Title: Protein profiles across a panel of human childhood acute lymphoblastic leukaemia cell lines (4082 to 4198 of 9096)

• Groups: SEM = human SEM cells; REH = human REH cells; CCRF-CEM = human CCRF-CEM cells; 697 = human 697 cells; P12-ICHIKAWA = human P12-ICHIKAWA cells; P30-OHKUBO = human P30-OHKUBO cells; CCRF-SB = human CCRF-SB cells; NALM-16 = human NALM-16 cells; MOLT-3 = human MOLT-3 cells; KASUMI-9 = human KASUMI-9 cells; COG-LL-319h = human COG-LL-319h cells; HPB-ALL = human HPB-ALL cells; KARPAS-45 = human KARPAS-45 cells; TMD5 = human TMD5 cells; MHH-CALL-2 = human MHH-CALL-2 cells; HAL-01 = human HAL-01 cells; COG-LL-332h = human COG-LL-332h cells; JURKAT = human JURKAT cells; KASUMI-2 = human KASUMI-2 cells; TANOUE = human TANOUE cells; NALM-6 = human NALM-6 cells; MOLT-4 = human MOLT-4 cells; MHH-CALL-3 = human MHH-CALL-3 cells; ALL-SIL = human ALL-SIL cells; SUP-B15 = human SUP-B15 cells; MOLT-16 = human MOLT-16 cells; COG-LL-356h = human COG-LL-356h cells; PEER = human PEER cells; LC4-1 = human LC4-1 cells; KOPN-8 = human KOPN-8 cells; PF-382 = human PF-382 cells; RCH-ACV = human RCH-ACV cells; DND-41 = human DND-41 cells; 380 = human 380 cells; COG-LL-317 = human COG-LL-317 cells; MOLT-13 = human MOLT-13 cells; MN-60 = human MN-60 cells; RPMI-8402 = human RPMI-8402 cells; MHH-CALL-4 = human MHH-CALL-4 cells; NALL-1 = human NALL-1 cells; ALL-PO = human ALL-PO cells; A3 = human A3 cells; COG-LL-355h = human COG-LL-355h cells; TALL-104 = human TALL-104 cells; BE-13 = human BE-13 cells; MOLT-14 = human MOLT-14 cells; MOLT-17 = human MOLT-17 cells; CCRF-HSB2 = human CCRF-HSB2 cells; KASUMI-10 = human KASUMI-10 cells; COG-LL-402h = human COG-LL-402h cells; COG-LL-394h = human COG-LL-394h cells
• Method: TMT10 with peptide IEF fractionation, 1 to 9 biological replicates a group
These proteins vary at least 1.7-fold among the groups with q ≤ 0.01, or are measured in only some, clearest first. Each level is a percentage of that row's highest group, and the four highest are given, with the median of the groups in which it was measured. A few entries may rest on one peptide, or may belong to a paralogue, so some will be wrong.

gene_name	protein_name	levels
RAC3	Ras-related C3 botulinum toxin substrate 3	DND-41 (100), 697 (98), PEER (76), A3 (70), median of 45 (25)
SKIL	Ski-like protein	REH (100), HPB-ALL (89), 380 (80), SUP-B15 (73), median of 51 (54)
TLR6	Toll-like receptor 6	CCRF-SB (100), COG-LL-356h (91), MN-60 (74), MHH-CALL-2 (65), median of 46 (30)
CHD1L	Chromodomain-helicase-DNA-binding protein 1-like	COG-LL-355h (100), KASUMI-10 (96), ALL-PO (95), MOLT-14 (91), median of 51 (74)
NUS1	Dehydrodolichyl diphosphate synthase complex subunit NUS1	ALL-PO (100), SEM (95), TANOUE (92), CCRF-SB (87), median of 51 (59)
ATG14	Beclin 1-associated autophagy-related key regulator	NALM-16 (100), COG-LL-394h (73), COG-LL-355h (68), TALL-104 (63), median of 51 (37)
RABGAP1	Rab GTPase-activating protein 1	COG-LL-355h (100), COG-LL-394h (89), REH (83), MHH-CALL-3 (81), median of 51 (65)
STARD10	StAR related lipid transfer domain containing 10	TALL-104 (100), CCRF-SB (76), RPMI-8402 (71), MN-60 (62), median of 51 (32)
AKAP9	A-kinase anchoring protein 9	COG-LL-402h (100), KASUMI-9 (72), LC4-1 (70), NALM-6 (62), median of 51 (40)
NSD1	Histone-lysine N-methyltransferase, H3 lysine-36 specific	NALM-6 (100), REH (79), MOLT-17 (75), 697 (73), median of 51 (60)
ATXN1L	Ataxin-1-like	P12-ICHIKAWA (100), PF-382 (85), MOLT-14 (74), JURKAT (73), median of 51 (52)
TRAV9-1	T cell receptor alpha variable 9-1	COG-LL-317 (100), TANOUE (7), 380 (5), DND-41 (4), median of 7 (4)
COASY	Bifunctional coenzyme A synthase	TANOUE (100), TALL-104 (80), ALL-PO (78), CCRF-SB (76), median of 51 (58)
TSPAN5	tetraspanin 5	MOLT-4 (100), TALL-104 (83), COG-LL-317 (81), COG-LL-332h (64), median of 46 (15)
AP1S2	adaptor related protein complex 1 subunit sigma 2	NALM-16 (100), HPB-ALL (92), MOLT-14 (87), PF-382 (80), median of 47 (41)
TFE3	Transcription factor E3	PEER (100), COG-LL-394h (84), MOLT-16 (74), BE-13 (73), median of 51 (36)
NKAIN4	sodium/potassium transporting ATPase interacting 4	P30-OHKUBO (100), PEER (93), NALM-6 (76), PF-382 (64), median of 27 (12)
CAMK1	Calcium/calmodulin-dependent protein kinase type 1	TALL-104 (100), TMD5 (49), COG-LL-332h (44), COG-LL-356h (43), median of 36 (8)
PDHX	pyruvate dehydrogenase complex component X	MHH-CALL-2 (100), COG-LL-402h (97), MN-60 (97), KASUMI-10 (95), median of 51 (76)
PHF1	PHD finger protein 1	COG-LL-394h (100), COG-LL-355h (78), DND-41 (52), COG-LL-402h (49), median of 51 (28)
PTGES2	Prostaglandin E synthase 2	MN-60 (100), KASUMI-2 (81), COG-LL-356h (77), MOLT-4 (76), median of 51 (59)
ECT2	Protein ECT2	RPMI-8402 (100), A3 (98), CCRF-CEM (96), HPB-ALL (83), median of 51 (55)
ZNF445	Zinc finger protein 445	P12-ICHIKAWA (100), RPMI-8402 (98), COG-LL-317 (95), MOLT-17 (85), median of 51 (63)
NIN	ninein	NALM-16 (100), MHH-CALL-3 (78), 697 (77), COG-LL-319h (77), median of 48 (47)
RPS6KB2	Ribosomal protein S6 kinase beta-2	BE-13 (100), COG-LL-332h (84), ALL-PO (78), P12-ICHIKAWA (76), median of 51 (61)
TRIM65	E3 ubiquitin-protein ligase TRIM65	ALL-SIL (100), TALL-104 (89), PEER (89), MOLT-3 (88), median of 51 (68)
PKP4	Plakophilin-4	A3 (100), KARPAS-45 (94), CCRF-CEM (90), SEM (88), median of 51 (60)
ZNF703	Zinc finger protein 703	RCH-ACV (100), COG-LL-355h (84), NALM-16 (67), REH (60), median of 45 (28)
LETM1	Mitochondrial proton/calcium exchanger protein	HPB-ALL (100), ALL-PO (99), MN-60 (97), KARPAS-45 (96), median of 51 (64)
SMAD4	SMAD family member 4	MHH-CALL-2 (100), NALM-16 (78), NALL-1 (75), ALL-SIL (74), median of 51 (61)
UBE2G1	Ubiquitin-conjugating enzyme E2 G1	TANOUE (100), MN-60 (100), PEER (84), RPMI-8402 (81), median of 51 (62)
CEBPE	CCAAT/enhancer-binding protein epsilon	COG-LL-332h (100), COG-LL-355h (54), MOLT-17 (53), A3 (46), median of 42 (13)
PDPN	podoplanin	P30-OHKUBO (100), TMD5 (59), COG-LL-402h (25), SUP-B15 (21), median of 39 (4)
RBSN	Rabenosyn-5	RPMI-8402 (100), TALL-104 (96), COG-LL-355h (90), CCRF-SB (83), median of 51 (61)
SLC30A4	Probable proton-coupled zinc antiporter SLC30A4	COG-LL-394h (100), A3 (83), RPMI-8402 (77), PF-382 (73), median of 43 (24)
TFPI	Tissue factor pathway inhibitor	CCRF-CEM (100), PEER (38), BE-13 (36), PF-382 (33), median of 30 (6)
DMAC1	Distal membrane-arm assembly complex protein 1	KARPAS-45 (100), A3 (98), COG-LL-317 (93), BE-13 (86), median of 51 (54)
SEPSECS	O-phosphoseryl-tRNA(Sec) selenium transferase	TALL-104 (100), NALL-1 (92), NALM-16 (80), MHH-CALL-4 (76), median of 51 (62)
BTBD6	BTB domain containing 6	COG-LL-402h (100), P30-OHKUBO (96), KASUMI-9 (90), KASUMI-2 (86), median of 51 (45)
RASSF3	Ras association domain family member 3	KOPN-8 (100), 697 (91), COG-LL-356h (85), SEM (84), median of 51 (54)
NPM3	Nucleoplasmin-3	A3 (100), TANOUE (99), PEER (77), BE-13 (75), median of 51 (49)
HBEGF	Proheparin-binding EGF-like growth factor	KASUMI-9 (100), P30-OHKUBO (75), KARPAS-45 (62), MN-60 (54), median of 32 (22)
PNMA1	Paraneoplastic antigen Ma1	NALM-16 (100), PEER (88), CCRF-HSB2 (55), ALL-SIL (53), median of 51 (23)
CD1E	T-cell surface glycoprotein CD1e, membrane-associated	MOLT-3 (100), HPB-ALL (97), P12-ICHIKAWA (71), JURKAT (63), median of 46 (6)
RBBP8	DNA endonuclease RBBP8	MHH-CALL-2 (100), MHH-CALL-3 (88), HAL-01 (88), NALL-1 (87), median of 51 (57)
PWP2	Periodic tryptophan protein 2 homolog	A3 (100), COG-LL-356h (69), KASUMI-2 (66), JURKAT (44), median of 51 (11)
AFF1	AF4/FMR2 family member 1	COG-LL-394h (100), ALL-PO (94), SEM (86), KARPAS-45 (76), median of 51 (49)
COX6C	Cytochrome c oxidase subunit 6C	KASUMI-10 (100), CCRF-HSB2 (93), COG-LL-402h (91), MOLT-13 (89), median of 51 (66)
ITPR2	Inositol 1,4,5-trisphosphate-gated calcium channel ITPR2	RPMI-8402 (100), LC4-1 (97), KARPAS-45 (92), TALL-104 (87), median of 51 (52)
B3GALNT2	UDP-GalNAc:beta-1,3-N-acetylgalactosaminyltransferase 2	HPB-ALL (100), COG-LL-319h (99), KASUMI-10 (96), MHH-CALL-3 (95), median of 51 (54)
ZNF646	Zinc finger protein 646	HPB-ALL (100), COG-LL-319h (85), P30-OHKUBO (84), NALL-1 (82), median of 51 (67)
DPH2	2-(3-amino-3-carboxypropyl)histidine synthase subunit 2	TANOUE (100), A3 (91), ALL-PO (89), MN-60 (87), median of 51 (64)
RIOK2	Serine/threonine-protein kinase RIO2	ALL-PO (100), 380 (80), JURKAT (76), KASUMI-10 (76), median of 51 (46)
SERPINF1	Pigment epithelium-derived factor	KASUMI-10 (100), COG-LL-355h (43), NALM-16 (28), TANOUE (26), median of 51 (10)
TTC19	Tetratricopeptide repeat protein 19, mitochondrial	PEER (100), MHH-CALL-4 (96), A3 (94), MOLT-14 (94), median of 51 (73)
TUT7	Terminal uridylyltransferase 7	MOLT-16 (100), TALL-104 (100), TANOUE (95), NALL-1 (87), median of 51 (64)
KCNAB2	Voltage-gated potassium channel subunit beta-2	TALL-104 (100), COG-LL-394h (79), COG-LL-317 (78), P12-ICHIKAWA (72), median of 51 (38)
SHPRH	E3 ubiquitin-protein ligase SHPRH	PEER (100), MOLT-14 (94), P12-ICHIKAWA (91), SEM (88), median of 51 (65)
MICU1	Calcium uptake protein 1, mitochondrial	TMD5 (100), NALM-6 (86), HAL-01 (75), COG-LL-394h (74), median of 51 (53)
SERPINB2	Plasminogen activator inhibitor 2	JURKAT (100), MOLT-13 (41), CCRF-SB (39), COG-LL-356h (33), median of 51 (6)
MFAP3	Microfibril-associated glycoprotein 3	REH (100), COG-LL-317 (68), 697 (67), NALM-6 (59), median of 51 (30)
DDX18	ATP-dependent RNA helicase DDX18	TANOUE (100), MN-60 (90), HPB-ALL (87), NALL-1 (85), median of 51 (65)
NUDT4	Diphosphoinositol polyphosphate phosphohydrolase 2	COG-LL-356h (100), CCRF-SB (79), TALL-104 (78), KASUMI-10 (72), median of 51 (42)
SETD9	SET domain-containing protein 9	697 (100), COG-LL-355h (85), RCH-ACV (84), COG-LL-319h (80), median of 51 (53)
MUS81	Structure-specific endonuclease subunit MUS81	A3 (100), COG-LL-402h (98), MOLT-14 (93), REH (86), median of 51 (69)
AP5M1	AP-5 complex subunit mu-1	NALM-16 (100), COG-LL-394h (82), TALL-104 (78), A3 (77), median of 51 (64)
SHQ1	Protein SHQ1 homolog	JURKAT (100), A3 (95), RPMI-8402 (69), ALL-SIL (67), median of 51 (28)
DCAF17	DDB1- and CUL4-associated factor 17	380 (100), NALL-1 (99), COG-LL-394h (98), MHH-CALL-2 (97), median of 51 (63)
CFLAR	CASP8 and FADD-like apoptosis regulator	COG-LL-356h (100), KASUMI-10 (65), CCRF-SB (63), MOLT-14 (47), median of 38 (24)
FANCD2	FA complementation group D2	MOLT-14 (100), CCRF-CEM (84), MOLT-17 (84), MOLT-16 (83), median of 51 (63)
IDH3A	Isocitrate dehydrogenase [NAD] subunit alpha, mitochondrial	CCRF-SB (100), COG-LL-356h (97), ALL-PO (85), HPB-ALL (77), median of 51 (57)
GALT	Galactose-1-phosphate uridylyltransferase	TALL-104 (100), PEER (83), KASUMI-10 (78), COG-LL-355h (77), median of 51 (50)
OIP5	Protein Mis18-beta	HPB-ALL (100), A3 (96), PEER (95), KARPAS-45 (94), median of 51 (62)
TMEM63B	Mechanosensitive cation channel TMEM63B	TALL-104 (100), CCRF-SB (70), ALL-PO (66), A3 (63), median of 51 (40)
PDP1	[Pyruvate dehydrogenase [acetyl-transferring]]-phosphatase 1, mitochondrial	TALL-104 (100), ALL-SIL (89), CCRF-HSB2 (88), MOLT-13 (88), median of 51 (51)
RTCA	RNA 3'-terminal phosphate cyclase	TALL-104 (100), ALL-PO (73), MN-60 (63), CCRF-SB (59), median of 51 (47)
OTUD3	OTU domain-containing protein 3	MN-60 (100), REH (87), HPB-ALL (75), JURKAT (75), median of 51 (53)
MED12	Mediator of RNA polymerase II transcription subunit 12	KASUMI-10 (100), P12-ICHIKAWA (93), MOLT-14 (91), RPMI-8402 (89), median of 51 (59)
SYNGR2	Synaptogyrin-2	COG-LL-356h (100), CCRF-SB (89), MN-60 (57), COG-LL-355h (44), median of 51 (31)
ITGA4	Integrin alpha-4	KASUMI-10 (100), PEER (93), CCRF-CEM (90), BE-13 (88), median of 51 (64)
MORC3	MORC family CW-type zinc finger protein 3	CCRF-HSB2 (100), MOLT-13 (89), KASUMI-10 (89), PEER (88), median of 51 (71)
SMC1A	Structural maintenance of chromosomes protein 1A	COG-LL-394h (100), HPB-ALL (88), NALL-1 (85), 380 (85), median of 51 (72)
ZBED4	Zinc finger BED domain-containing protein 4	KARPAS-45 (100), MOLT-14 (75), ALL-PO (71), COG-LL-317 (70), median of 51 (54)
IKZF1	DNA-binding protein Ikaros	COG-LL-394h (100), BE-13 (60), MOLT-17 (58), KASUMI-9 (55), median of 51 (38)
DHX34	Probable ATP-dependent RNA helicase DHX34	HPB-ALL (100), TANOUE (94), MOLT-4 (92), MOLT-14 (86), median of 51 (63)
CCR7	C-C motif chemokine receptor 7	CCRF-SB (100), COG-LL-356h (91), CCRF-CEM (59), PEER (58), median of 44 (18)
SEC23IP	SEC23-interacting protein	PEER (100), TANOUE (93), COG-LL-402h (84), COG-LL-356h (83), median of 51 (70)
TRAPPC14	Trafficking protein particle complex subunit 14	TALL-104 (100), COG-LL-394h (64), KASUMI-2 (63), MHH-CALL-4 (62), median of 51 (49)
HSPE1	10 kDa heat shock protein, mitochondrial	MN-60 (100), TANOUE (100), JURKAT (91), 697 (89), median of 51 (58)
FHIP2A	FHF complex subunit HOOK interacting protein 2A	PEER (100), COG-LL-394h (96), A3 (95), PF-382 (91), median of 51 (66)
DIPK2A	Divergent protein kinase domain 2A	TANOUE (100), PEER (73), NALM-6 (72), KASUMI-2 (68), median of 51 (50)
SYNRG	Synergin gamma	CCRF-SB (100), MN-60 (96), COG-LL-356h (95), NALL-1 (84), median of 51 (52)
PRKD2	Serine/threonine-protein kinase D2	KOPN-8 (100), P12-ICHIKAWA (91), ALL-PO (89), TALL-104 (85), median of 51 (62)
AKT1	RAC-alpha serine/threonine-protein kinase	NALM-16 (100), COG-LL-394h (98), CCRF-CEM (97), COG-LL-332h (97), median of 51 (73)
EXOC6	Exocyst complex component 6	PEER (100), BE-13 (93), COG-LL-394h (90), CCRF-CEM (89), median of 51 (72)
MTCL2	Microtubule cross-linking factor 2	ALL-PO (100), REH (97), 697 (96), RCH-ACV (92), median of 51 (70)
SUV39H2	Histone-lysine N-methyltransferase SUV39H2	LC4-1 (100), KASUMI-9 (92), COG-LL-319h (82), TMD5 (81), median of 51 (63)
CASP2	Caspase-2	SEM (100), MOLT-4 (90), DND-41 (90), 380 (83), median of 51 (63)
NMNAT1	Nicotinamide/nicotinic acid mononucleotide adenylyltransferase 1	KASUMI-10 (100), TMD5 (89), MHH-CALL-4 (77), ALL-SIL (72), median of 51 (51)
BACE2	Beta-secretase 2	COG-LL-317 (100), KARPAS-45 (77), HPB-ALL (57), ALL-SIL (50), median of 34 (9)
MRPS30	Large ribosomal subunit protein mL65	MN-60 (100), MHH-CALL-4 (83), KASUMI-10 (83), MOLT-13 (81), median of 51 (66)
CCNYL1	Cyclin-Y-like protein 1	HAL-01 (100), PEER (92), NALM-16 (91), 697 (90), median of 51 (73)
TOMM34	Mitochondrial import receptor subunit TOM34	TANOUE (100), MN-60 (100), 697 (86), KASUMI-10 (66), median of 51 (56)
FAM118B	Protein FAM118B	PEER (100), KARPAS-45 (91), COG-LL-332h (87), RPMI-8402 (85), median of 51 (68)
BHLHE40	Class E basic helix-loop-helix protein 40	PEER (100), TALL-104 (39), CCRF-HSB2 (26), BE-13 (21), median of 24 (9)
TBC1D5	TBC1 domain family member 5	COG-LL-394h (100), SUP-B15 (97), 380 (96), COG-LL-355h (90), median of 51 (71)
TMBIM6	transmembrane BAX inhibitor motif containing 6	TALL-104 (100), COG-LL-332h (71), COG-LL-394h (69), COG-LL-355h (59), median of 51 (40)
NSD2	Histone-lysine N-methyltransferase NSD2	NALL-1 (100), HPB-ALL (96), MOLT-4 (95), KARPAS-45 (94), median of 51 (64)
PCGF6	Polycomb group RING finger protein 6	MOLT-4 (100), MOLT-3 (96), REH (95), A3 (92), median of 51 (71)
PEX2	Peroxisome biogenesis factor 2	CCRF-SB (100), MOLT-4 (97), BE-13 (97), HPB-ALL (94), median of 48 (69)
CEP57	centrosomal protein 57	COG-LL-394h (100), HPB-ALL (79), 380 (74), LC4-1 (71), median of 51 (57)
DDX24	ATP-dependent RNA helicase DDX24	TANOUE (100), MN-60 (97), COG-LL-317 (97), JURKAT (96), median of 51 (71)
PCYOX1	Prenylcysteine oxidase 1	COG-LL-394h (100), COG-LL-355h (92), KASUMI-10 (78), ALL-PO (71), median of 51 (51)
MACROD2	mono-ADP ribosylhydrolase 2	KASUMI-2 (100), NALM-16 (82), KOPN-8 (71), 697 (69), median of 24 (12)
MBLAC2	Acyl-coenzyme A thioesterase MBLAC2	ALL-PO (100), LC4-1 (91), COG-LL-394h (90), MN-60 (86), median of 51 (53)
PARL	Presenilin-associated rhomboid-like protein, mitochondrial	RPMI-8402 (100), LC4-1 (88), TMD5 (84), MOLT-4 (83), median of 51 (56)
DUS3L	tRNA-dihydrouridine(47) synthase [NAD(P)(+)]-like	PEER (100), HPB-ALL (86), BE-13 (84), ALL-SIL (84), median of 51 (56)